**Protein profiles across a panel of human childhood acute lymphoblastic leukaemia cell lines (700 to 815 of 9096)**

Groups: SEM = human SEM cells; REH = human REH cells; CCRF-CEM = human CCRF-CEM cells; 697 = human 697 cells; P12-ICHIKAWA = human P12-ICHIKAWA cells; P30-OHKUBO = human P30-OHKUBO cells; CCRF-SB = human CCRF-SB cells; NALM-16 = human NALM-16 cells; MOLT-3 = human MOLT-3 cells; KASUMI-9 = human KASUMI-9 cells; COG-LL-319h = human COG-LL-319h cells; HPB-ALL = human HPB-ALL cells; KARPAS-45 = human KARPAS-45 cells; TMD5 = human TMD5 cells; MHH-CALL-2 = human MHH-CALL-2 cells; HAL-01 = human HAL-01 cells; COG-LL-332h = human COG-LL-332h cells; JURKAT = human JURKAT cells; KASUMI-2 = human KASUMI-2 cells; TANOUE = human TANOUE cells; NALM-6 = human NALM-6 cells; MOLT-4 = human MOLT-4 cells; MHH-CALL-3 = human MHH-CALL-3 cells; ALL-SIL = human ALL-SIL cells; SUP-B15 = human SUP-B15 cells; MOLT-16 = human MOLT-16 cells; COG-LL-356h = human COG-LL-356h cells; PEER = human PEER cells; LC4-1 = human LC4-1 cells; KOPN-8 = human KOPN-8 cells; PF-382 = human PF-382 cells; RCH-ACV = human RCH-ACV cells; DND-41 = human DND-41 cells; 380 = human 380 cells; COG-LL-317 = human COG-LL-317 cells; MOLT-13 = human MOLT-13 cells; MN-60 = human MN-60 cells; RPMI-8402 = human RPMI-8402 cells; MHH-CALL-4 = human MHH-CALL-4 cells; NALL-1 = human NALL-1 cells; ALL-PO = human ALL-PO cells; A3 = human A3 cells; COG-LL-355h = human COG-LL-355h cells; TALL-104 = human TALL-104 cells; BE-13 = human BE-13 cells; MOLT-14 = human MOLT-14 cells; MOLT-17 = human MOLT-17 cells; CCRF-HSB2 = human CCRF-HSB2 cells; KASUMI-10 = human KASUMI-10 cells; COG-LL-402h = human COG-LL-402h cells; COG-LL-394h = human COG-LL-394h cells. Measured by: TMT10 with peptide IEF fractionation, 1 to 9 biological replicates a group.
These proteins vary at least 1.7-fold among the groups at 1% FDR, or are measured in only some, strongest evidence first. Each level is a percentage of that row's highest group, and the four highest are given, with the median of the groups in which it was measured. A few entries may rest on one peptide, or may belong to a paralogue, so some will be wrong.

| Gene | Accession | Description | Levels |
| --- | --- | --- | --- |
| SPRY1 | ENSP00000421036.1 | sprouty RTK signaling antagonist 1 | CCRF-CEM (100), TALL-104 (68), MOLT-13 (57), LC4-1 (47), median of 51 (16) |
| KIAA1217 | Q5T5P2 | Sickle tail protein homolog | SUP-B15 (100), CCRF-SB (44), HAL-01 (39), RPMI-8402 (39), median of 51 (11) |
| CEP85L | Q5SZL2 | Centrosomal protein of 85 kDa-like | CCRF-HSB2 (100), DND-41 (99), ALL-SIL (84), MOLT-4 (83), median of 51 (34) |
| GGA2 | Q9UJY4 | ADP-ribosylation factor-binding protein GGA2 | MN-60 (100), COG-LL-356h (55), 380 (53), COG-LL-355h (51), median of 51 (38) |
| ADD3 | Q9UEY8 | Gamma-adducin | KASUMI-10 (100), SEM (86), ALL-PO (73), HAL-01 (62), median of 51 (20) |
| TRHDE | Q9UKU6 | Thyrotropin-releasing hormone-degrading ectoenzyme | SEM (100), 697 (76), MOLT-16 (22), KARPAS-45 (19), median of 50 (7) |
| MAP3K1 | Q13233 | Mitogen-activated protein kinase kinase kinase 1 | 697 (100), RCH-ACV (76), KOPN-8 (70), COG-LL-319h (65), median of 51 (29) |
| GPCPD1 | Q9NPB8 | Glycerophosphocholine phosphodiesterase GPCPD1 | CCRF-SB (100), COG-LL-356h (48), SUP-B15 (47), KOPN-8 (42), median of 51 (25) |
| DIRAS1 | O95057 | GTP-binding protein Di-Ras1 | 380 (100), HAL-01 (97), MHH-CALL-4 (84), P30-OHKUBO (82), median of 51 (20) |
| GRAP | Q13588 | GRB2-related adapter protein | MN-60 (100), 380 (95), COG-LL-355h (73), MHH-CALL-4 (50), median of 51 (30) |
| ARFGAP3 | ENSP00000403995.1 | ADP ribosylation factor GTPase activating protein 3 | BE-13 (100), PEER (71), MOLT-16 (66), MOLT-17 (59), median of 51 (33) |
| ZNF512B | Q96KM6 | Zinc finger protein 512B | MOLT-4 (100), DND-41 (84), MOLT-3 (80), CCRF-CEM (79), median of 51 (50) |
| SPTBN2 | O15020 | Spectrin beta chain, non-erythrocytic 2 | 697 (100), HAL-01 (58), P30-OHKUBO (49), KASUMI-9 (47), median of 51 (23) |
| EEPD1 | Q7L9B9 | Endonuclease/exonuclease/phosphatase family domain-containing protein 1 | COG-LL-394h (100), KASUMI-10 (95), RPMI-8402 (89), P12-ICHIKAWA (78), median of 51 (34) |
| MGMT | P16455 | Methylated-DNA--protein-cysteine methyltransferase | TMD5 (100), MHH-CALL-4 (87), COG-LL-355h (75), KASUMI-10 (73), median of 51 (37) |
| GRB10 | Q13322 | Growth factor receptor-bound protein 10 | PEER (100), SEM (83), SUP-B15 (75), NALM-6 (73), median of 51 (33) |
| OGDHL | Q9ULD0 | 2-oxoglutarate dehydrogenase-like, mitochondrial | CCRF-HSB2 (100), CCRF-CEM (82), MOLT-13 (82), COG-LL-317 (54), median of 51 (12) |
| RUNX3 | Q13761 | Runt-related transcription factor 3 | ALL-SIL (100), TALL-104 (98), CCRF-HSB2 (73), COG-LL-332h (70), median of 51 (16) |
| SLC22A5 | ENSP00000401860.1 | solute carrier family 22 member 5 | COG-LL-394h (100), MN-60 (97), JURKAT (77), PF-382 (76), median of 51 (32) |
| GPD1L | Q8N335 | Glycerol-3-phosphate dehydrogenase 1-like protein | COG-LL-402h (100), DND-41 (86), TALL-104 (85), COG-LL-355h (81), median of 51 (43) |
| TUBB4A | P04350 | Tubulin beta-4A chain | REH (100), RCH-ACV (90), CCRF-HSB2 (89), KARPAS-45 (85), median of 51 (30) |
| L3HYPDH | Q96EM0 | Trans-3-hydroxy-L-proline dehydratase | KASUMI-10 (100), TANOUE (73), SEM (63), PEER (50), median of 51 (24) |
| FERMT1 | Q9BQL6 | Fermitin family homolog 1 | HAL-01 (100), RCH-ACV (89), NALL-1 (87), MHH-CALL-3 (83), median of 51 (20) |
| OTUD7B | Q6GQQ9 | OTU domain-containing protein 7B | CCRF-CEM (100), TALL-104 (99), CCRF-HSB2 (92), CCRF-SB (91), median of 51 (40) |
| ITGA9 | Q13797 | Integrin alpha-9 | SUP-B15 (100), TMD5 (68), CCRF-SB (52), KASUMI-2 (38), median of 50 (8) |
| CD63 | ENSP00000447938.1 | CD63 molecule | TALL-104 (100), 697 (55), HPB-ALL (43), KOPN-8 (38), median of 51 (20) |
| PLEKHG4 | Q58EX7 | Puratrophin-1 | RPMI-8402 (100), A3 (99), P12-ICHIKAWA (94), JURKAT (73), median of 51 (18) |
| ARHGEF10 | O15013 | Rho guanine nucleotide exchange factor 10 | HAL-01 (100), 697 (100), NALM-16 (92), RCH-ACV (82), median of 50 (13) |
| SLFN13 | Q68D06 | Schlafen family member 13 | COG-LL-394h (100), COG-LL-319h (52), 380 (46), LC4-1 (37), median of 51 (12) |
| PLEKHA5 | Q9HAU0 | Pleckstrin homology domain-containing family A member 5 | CCRF-HSB2 (100), SUP-B15 (83), NALM-16 (82), CCRF-CEM (76), median of 51 (41) |
| GDAP1 | Q8TB36 | Ganglioside-induced differentiation-associated protein 1 | MOLT-13 (100), BE-13 (85), CCRF-SB (83), MOLT-14 (78), median of 51 (44) |
| NBEAL1 | Q6ZS30 | Neurobeachin-like protein 1 | TALL-104 (100), CCRF-SB (93), BE-13 (82), COG-LL-356h (74), median of 51 (48) |
| SLC15A4 | Q8N697 | Solute carrier family 15 member 4 | CCRF-SB (100), COG-LL-402h (92), COG-LL-356h (81), COG-LL-355h (77), median of 51 (43) |
| IRS1 | P35568 | Insulin receptor substrate 1 | HPB-ALL (100), P30-OHKUBO (74), LC4-1 (68), KOPN-8 (54), median of 51 (25) |
| HIP1 | O00291 | Huntingtin-interacting protein 1 | ALL-PO (100), LC4-1 (75), P30-OHKUBO (71), KOPN-8 (61), median of 51 (26) |
| S100A10 | P60903 | Protein S100-A10 | TALL-104 (100), SEM (98), CCRF-HSB2 (90), KOPN-8 (51), median of 51 (11) |
| DIP2C | Q9Y2E4 | Disco-interacting protein 2 homolog C | COG-LL-394h (100), LC4-1 (64), TMD5 (61), MHH-CALL-2 (59), median of 51 (18) |
| IL2RG | P31785 | Cytokine receptor common subunit gamma | COG-LL-317 (100), MOLT-16 (49), CCRF-CEM (41), KARPAS-45 (35), median of 51 (19) |
| SERPINB1 | P30740 | Leukocyte elastase inhibitor | RPMI-8402 (100), TMD5 (76), MHH-CALL-3 (54), SUP-B15 (53), median of 51 (18) |
| NEO1 | Q92859 | Neogenin | COG-LL-394h (100), COG-LL-317 (79), PF-382 (70), MOLT-13 (70), median of 51 (39) |
| CD93 | Q9NPY3 | Complement component C1q receptor | ALL-PO (100), NALM-16 (81), TALL-104 (56), MOLT-13 (41), median of 51 (13) |
| ENDOD1 | O94919 | Endonuclease domain-containing 1 protein | RCH-ACV (100), A3 (96), MHH-CALL-3 (72), BE-13 (70), median of 51 (38) |
| SLC2A13 | Q96QE2 | Proton myo-inositol cotransporter | ALL-PO (100), CCRF-CEM (71), MOLT-16 (55), HPB-ALL (55), median of 51 (30) |
| CD79A | P11912 | B-cell antigen receptor complex-associated protein alpha chain | DND-41 (100), COG-LL-355h (77), MN-60 (63), SUP-B15 (61), median of 51 (27) |
| THEMIS | Q8N1K5 | Protein THEMIS | COG-LL-317 (100), MOLT-17 (78), ALL-SIL (68), PF-382 (56), median of 51 (11) |
| TRIM32 | Q13049 | E3 ubiquitin-protein ligase TRIM32 | 697 (100), HPB-ALL (99), NALM-6 (96), MOLT-17 (91), median of 51 (73) |
| ME3 | Q16798 | NADP-dependent malic enzyme, mitochondrial | COG-LL-394h (100), NALM-16 (68), TMD5 (61), NALL-1 (61), median of 51 (20) |
| TNFRSF8 | P28908 | Tumor necrosis factor receptor superfamily member 8 | COG-LL-356h (100), CCRF-SB (59), A3 (33), P12-ICHIKAWA (24), median of 51 (9) |
| RAB30 | Q15771 | Ras-related protein Rab-30 | MN-60 (100), 380 (43), CCRF-SB (37), COG-LL-356h (34), median of 51 (12) |
| CCDC102A | Q96A19 | Coiled-coil domain-containing protein 102A | HPB-ALL (100), TALL-104 (78), COG-LL-317 (72), MOLT-14 (64), median of 51 (40) |
| RHOH | Q15669 | Rho-related GTP-binding protein RhoH | MOLT-13 (100), CCRF-CEM (87), COG-LL-317 (79), COG-LL-332h (78), median of 51 (29) |
| OCIAD2 | Q56VL3 | OCIA domain-containing protein 2 | COG-LL-317 (100), HPB-ALL (93), MOLT-14 (88), PF-382 (83), median of 51 (48) |
| SLC25A4 | P12235 | ADP/ATP translocase 1 | TANOUE (100), COG-LL-356h (89), COG-LL-355h (69), CCRF-SB (68), median of 51 (32) |
| TMBIM1 | ENSP00000410136.1 | transmembrane BAX inhibitor motif containing 1 | TALL-104 (100), COG-LL-355h (63), CCRF-SB (55), COG-LL-356h (48), median of 44 (15) |
| NIBAN2 | Q96TA1 | Protein Niban 2 | TALL-104 (100), SEM (64), MHH-CALL-4 (63), COG-LL-332h (61), median of 51 (26) |
| SFXN1 | Q9H9B4 | Sideroflexin-1 | TMD5 (100), TALL-104 (88), COG-LL-355h (58), COG-LL-402h (48), median of 51 (39) |
| CNR2 | P34972 | Cannabinoid receptor 2 | TALL-104 (100), COG-LL-355h (78), MN-60 (77), CCRF-HSB2 (62), median of 51 (15) |
| GTSF1 | Q8WW33 | Gametocyte-specific factor 1 | BE-13 (100), PEER (96), COG-LL-332h (84), MOLT-16 (82), median of 51 (11) |
| ARID3B | Q8IVW6 | AT-rich interactive domain-containing protein 3B | ALL-SIL (100), COG-LL-332h (74), MOLT-13 (65), PEER (61), median of 51 (15) |
| KIF16B | Q96L93 | Kinesin-like protein KIF16B | MHH-CALL-4 (100), NALM-16 (84), KASUMI-10 (63), COG-LL-394h (57), median of 51 (22) |
| PRKCH | P24723 | Protein kinase C eta type | TALL-104 (100), HPB-ALL (99), ALL-SIL (82), DND-41 (81), median of 51 (27) |
| PFKM | P08237 | ATP-dependent 6-phosphofructokinase, muscle type | ALL-PO (100), 697 (92), NALL-1 (83), NALM-6 (80), median of 51 (48) |
| WFS1 | O76024 | Wolframin | NALL-1 (100), CCRF-HSB2 (95), CCRF-CEM (89), TMD5 (73), median of 51 (25) |
| NT5DC1 | Q5TFE4 | 5'-nucleotidase domain-containing protein 1 | CCRF-SB (100), COG-LL-356h (97), REH (69), TANOUE (68), median of 51 (31) |
| MLH3 | Q9UHC1 | DNA mismatch repair protein Mlh3 | NALM-16 (100), KASUMI-2 (90), PF-382 (84), TANOUE (83), median of 51 (49) |
| LRIG1 | Q96JA1 | Leucine-rich repeats and immunoglobulin-like domains protein 1 | COG-LL-402h (100), 697 (93), COG-LL-319h (79), TALL-104 (67), median of 51 (24) |
| IL3RA | P26951 | Interleukin-3 receptor subunit alpha | KASUMI-10 (100), TALL-104 (39), TMD5 (35), CCRF-SB (33), median of 51 (7) |
| SLC7A3 | Q8WY07 | Cationic amino acid transporter 3 | LC4-1 (100), P30-OHKUBO (77), KASUMI-9 (67), MOLT-14 (51), median of 51 (14) |
| DHX58 | Q96C10 | ATP-dependent RNA helicase DHX58 | CCRF-SB (100), COG-LL-356h (84), CCRF-CEM (49), PF-382 (45), median of 51 (26) |
| ZC3H12D | A2A288 | Probable ribonuclease ZC3H12D | COG-LL-355h (100), 380 (91), TMD5 (77), COG-LL-394h (76), median of 51 (34) |
| NEDD4 | P46934 | E3 ubiquitin-protein ligase NEDD4 | KARPAS-45 (100), ALL-SIL (91), PF-382 (86), MOLT-4 (82), median of 51 (57) |
| GNAI1 | P63096 | Guanine nucleotide-binding protein G(i) subunit alpha-1 | KOPN-8 (100), NALL-1 (92), COG-LL-319h (80), KASUMI-2 (76), median of 51 (18) |
| MORF4L2 | Q15014 | Mortality factor 4-like protein 2 | HPB-ALL (100), CCRF-HSB2 (56), JURKAT (37), A3 (33), median of 51 (22) |
| SLIT1 | O75093 | Slit homolog 1 protein | MOLT-13 (100), PEER (99), CCRF-CEM (97), BE-13 (90), median of 51 (18) |
| INSR | P06213 | Insulin receptor | COG-LL-355h (100), REH (82), SUP-B15 (71), 697 (70), median of 51 (34) |
| CD244 | Q9BZW8 | Natural killer cell receptor 2B4 | TALL-104 (100), PEER (46), MOLT-16 (35), CCRF-CEM (31), median of 47 (8) |
| JAKMIP1 | Q96N16 | Janus kinase and microtubule-interacting protein 1 | P12-ICHIKAWA (100), PF-382 (91), MOLT-3 (86), A3 (81), median of 50 (14) |
| ALCAM | Q13740 | CD166 antigen | BE-13 (100), CCRF-SB (96), NALM-16 (93), PEER (88), median of 51 (45) |
| SPRY2 | O43597 | Protein sprouty homolog 2 | LC4-1 (100), NALM-16 (70), TMD5 (69), MHH-CALL-4 (65), median of 51 (26) |
| VIM | P08670 | Vimentin | TALL-104 (100), CCRF-HSB2 (61), KASUMI-2 (47), PEER (47), median of 51 (29) |
| VANGL1 | Q8TAA9 | Vang-like protein 1 | COG-LL-317 (100), MOLT-17 (77), A3 (76), CCRF-CEM (74), median of 51 (35) |
| GAS2 | O43903 | Growth arrest-specific protein 2 | P12-ICHIKAWA (100), A3 (54), JURKAT (53), COG-LL-356h (46), median of 46 (6) |
| BOLA1 | Q9Y3E2 | BolA-like protein 1 | A3 (100), RPMI-8402 (65), CCRF-HSB2 (60), KARPAS-45 (57), median of 51 (34) |
| SLFN5 | Q08AF3 | Schlafen family member 5 | TALL-104 (100), COG-LL-317 (90), CCRF-HSB2 (57), P12-ICHIKAWA (54), median of 51 (21) |
| EFNB1 | P98172 | Ephrin-B1 | REH (100), COG-LL-355h (97), ALL-PO (93), NALM-16 (85), median of 51 (29) |
| DYNC2LI1 | Q8TCX1 | Cytoplasmic dynein 2 light intermediate chain 1 | MOLT-14 (100), MHH-CALL-2 (74), BE-13 (68), PF-382 (61), median of 51 (41) |
| AKAP5 | P24588 | A-kinase anchor protein 5 | TALL-104 (100), HPB-ALL (97), COG-LL-332h (72), HAL-01 (69), median of 51 (31) |
| LMO2 | P25791 | Rhombotin-2 | MHH-CALL-4 (100), P12-ICHIKAWA (89), TMD5 (88), COG-LL-355h (87), median of 51 (42) |
| STX11 | O75558 | Syntaxin-11 | COG-LL-356h (100), CCRF-SB (94), TALL-104 (77), CCRF-HSB2 (30), median of 51 (6) |
| GAS7 | O60861 | Growth arrest-specific protein 7 | KOPN-8 (100), CCRF-CEM (61), KASUMI-10 (59), 380 (58), median of 51 (34) |
| NQO2 | P16083 | Ribosyldihydronicotinamide dehydrogenase [quinone] | RPMI-8402 (100), CCRF-CEM (56), CCRF-HSB2 (54), JURKAT (51), median of 51 (20) |
| SNX11 | Q9Y5W9 | Sorting nexin-11 | COG-LL-356h (100), CCRF-SB (88), TALL-104 (37), KASUMI-10 (31), median of 51 (22) |
| LRRC8C | Q8TDW0 | Volume-regulated anion channel subunit LRRC8C | NALL-1 (100), COG-LL-355h (98), SUP-B15 (90), NALM-6 (84), median of 51 (42) |
| TCIRG1 | Q13488 | V-type proton ATPase 116 kDa subunit a 3 | COG-LL-394h (100), TALL-104 (88), COG-LL-355h (75), TMD5 (57), median of 51 (27) |
| SPNS3 | Q6ZMD2 | Protein spinster homolog 3 | BE-13 (100), CCRF-CEM (83), PEER (74), COG-LL-355h (70), median of 51 (30) |
| TREML2 | Q5T2D2 | Trem-like transcript 2 protein | ALL-SIL (100), DND-41 (97), MOLT-13 (74), COG-LL-332h (69), median of 51 (17) |
| RB1 | P06400 | Retinoblastoma-associated protein | PF-382 (100), MOLT-3 (90), JURKAT (85), P12-ICHIKAWA (84), median of 51 (59) |
| LRIF1 | Q5T3J3 | Ligand-dependent nuclear receptor-interacting factor 1 | DND-41 (100), 697 (75), CCRF-CEM (74), SEM (72), median of 51 (61) |
| MYO10 | Q9HD67 | Unconventional myosin-X | MHH-CALL-3 (100), NALM-16 (99), 697 (95), KASUMI-9 (64), median of 51 (15) |
| HOMER2 | Q9NSB8 | Homer protein homolog 2 | KASUMI-2 (100), COG-LL-402h (91), SEM (89), MHH-CALL-3 (88), median of 51 (24) |
| RENBP | ENSP00000359014.3 | renin binding protein | COG-LL-355h (100), PEER (88), KASUMI-10 (76), COG-LL-394h (56), median of 51 (22) |
| STK17B | O94768 | Serine/threonine-protein kinase 17B | TALL-104 (100), DND-41 (79), COG-LL-317 (49), KOPN-8 (43), median of 51 (24) |
| ARHGAP15 | Q53QZ3 | Rho GTPase-activating protein 15 | DND-41 (100), BE-13 (100), PEER (86), CCRF-HSB2 (73), median of 51 (49) |
| VLDLR | ENSP00000371531.2 | very low density lipoprotein receptor | KASUMI-10 (100), NALM-6 (93), DND-41 (70), KASUMI-2 (70), median of 51 (35) |
| CD38 | P28907 | ADP-ribosyl cyclase/cyclic ADP-ribose hydrolase 1 | DND-41 (100), KASUMI-10 (59), MOLT-17 (59), COG-LL-394h (53), median of 51 (22) |
| CD109 | Q6YHK3 | CD109 antigen | TMD5 (100), RPMI-8402 (65), NALM-6 (63), KARPAS-45 (62), median of 51 (19) |
| RBM47 | A0AV96 | RNA-binding protein 47 | CCRF-SB (100), COG-LL-394h (95), MHH-CALL-4 (81), KASUMI-10 (80), median of 51 (9) |
| ZNF114 | Q8NC26 | Zinc finger protein 114 | COG-LL-319h (100), RCH-ACV (91), KASUMI-9 (88), P30-OHKUBO (73), median of 50 (18) |
| CEACAM1 | P13688 | Cell adhesion molecule CEACAM1 | TMD5 (100), MN-60 (61), COG-LL-355h (51), MHH-CALL-4 (51), median of 47 (9) |
| ALDH1A2 | O94788 | Retinal dehydrogenase 2 | PF-382 (100), COG-LL-317 (82), MOLT-13 (77), MOLT-4 (74), median of 51 (10) |
| STK39 | Q9UEW8 | STE20/SPS1-related proline-alanine-rich protein kinase | COG-LL-319h (100), MHH-CALL-3 (87), SUP-B15 (86), P30-OHKUBO (81), median of 51 (44) |
| TAP2 | ENSP00000393580.2 | transporter 2, ATP binding cassette subfamily B member | 380 (100), CCRF-SB (87), MN-60 (76), 697 (69), median of 51 (20) |
| TAL1 | P17542 | T-cell acute lymphocytic leukemia protein 1 | JURKAT (100), A3 (83), COG-LL-332h (63), COG-LL-317 (61), median of 51 (11) |
| FBP1 | P09467 | Fructose-1,6-bisphosphatase 1 | COG-LL-402h (100), COG-LL-319h (53), KASUMI-2 (38), LC4-1 (37), median of 51 (6) |
| NAP1L5 | Q96NT1 | Nucleosome assembly protein 1-like 5 | COG-LL-402h (100), COG-LL-332h (89), NALM-16 (85), MOLT-16 (75), median of 51 (42) |
| DGKH | Q86XP1 | Diacylglycerol kinase eta | LC4-1 (100), TANOUE (82), KASUMI-9 (81), P30-OHKUBO (66), median of 51 (40) |